**Carboxylic acids and amino acids in culture supernatants of three Eggerthella lenta strains grown in defined medium with different acetate levels**

Three strains of the human gut bacterium Eggerthella lenta (DSM 2243, AB8n2 and Valencia) were grown anaerobically in the defined medium EDM1. The medium was supplemented with no, 1 mM or 10 mM acetate, and the spent medium was sampled after 28.5 and 47.5 hours. E. lenta does not use sugars. It is thought to take up acetate as a carbon source and to make ATP by breaking down arginine through citrulline to ornithine, the arginine dihydrolase pathway. Carboxylic acids were measured by targeted LC-MS after derivatization with 3-nitrophenylhydrazine.

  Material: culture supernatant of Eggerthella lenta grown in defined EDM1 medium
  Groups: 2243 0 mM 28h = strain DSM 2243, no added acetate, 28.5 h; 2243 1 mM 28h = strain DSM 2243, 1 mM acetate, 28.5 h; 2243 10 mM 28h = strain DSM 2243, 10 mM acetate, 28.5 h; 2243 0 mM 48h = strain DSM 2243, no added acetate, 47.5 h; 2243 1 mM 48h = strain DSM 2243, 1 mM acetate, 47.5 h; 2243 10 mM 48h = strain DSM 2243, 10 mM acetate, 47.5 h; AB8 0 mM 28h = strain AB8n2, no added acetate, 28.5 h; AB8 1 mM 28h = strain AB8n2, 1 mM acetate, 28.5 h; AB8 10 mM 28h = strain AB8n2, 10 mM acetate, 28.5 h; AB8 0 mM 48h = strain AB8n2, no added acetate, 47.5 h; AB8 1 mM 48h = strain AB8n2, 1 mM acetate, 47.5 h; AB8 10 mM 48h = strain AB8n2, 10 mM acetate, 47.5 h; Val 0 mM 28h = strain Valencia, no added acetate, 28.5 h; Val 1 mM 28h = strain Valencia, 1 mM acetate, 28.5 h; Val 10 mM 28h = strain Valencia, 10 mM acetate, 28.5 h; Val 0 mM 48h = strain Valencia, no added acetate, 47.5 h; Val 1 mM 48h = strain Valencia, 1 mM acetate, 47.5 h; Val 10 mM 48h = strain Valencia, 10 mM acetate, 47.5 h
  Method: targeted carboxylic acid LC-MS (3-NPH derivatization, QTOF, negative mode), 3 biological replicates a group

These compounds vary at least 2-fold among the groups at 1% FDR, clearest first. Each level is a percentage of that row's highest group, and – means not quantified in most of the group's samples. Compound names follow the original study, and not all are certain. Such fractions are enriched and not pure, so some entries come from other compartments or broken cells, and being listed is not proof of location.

metabolite	2243 0 mM 28h	2243 1 mM 28h	2243 10 mM 28h	2243 0 mM 48h	2243 1 mM 48h	2243 10 mM 48h	AB8 0 mM 28h	AB8 1 mM 28h	AB8 10 mM 28h	AB8 0 mM 48h	AB8 1 mM 48h	AB8 10 mM 48h	Val 0 mM 28h	Val 1 mM 28h	Val 10 mM 28h	Val 0 mM 48h	Val 1 mM 48h	Val 10 mM 48h
Citrulline	7	9	7	46	50	37	8	13	13	49	100	85	6	9	7	25	53	50
Ornithine	7	10	9	49	52	44	7	16	15	52	100	89	6	10	9	27	56	53
Acetic acid	10	16	83	10	10	72	10	16	100	10	10	78	10	18	88	10	10	69
Isovaleric acid	18	26	18	57	61	57	11	25	24	33	100	81	8	17	15	13	58	79
Arginine	97	100	81	66	52	51	77	85	80	71	24	25	94	88	88	83	49	48

Citrulline and ornithine build up at the later time point in every strain while arginine falls, which is what arginine catabolism through the dihydrolase pathway would produce. The clearest case is AB8n2 with 1 mM acetate at 47.5 h, where arginine drops to about a quarter of its peak. Acetic acid mainly reflects how much was added and is highest in the 10 mM cultures; in the 1 mM cultures it is lower at 47.5 h than at 28.5 h.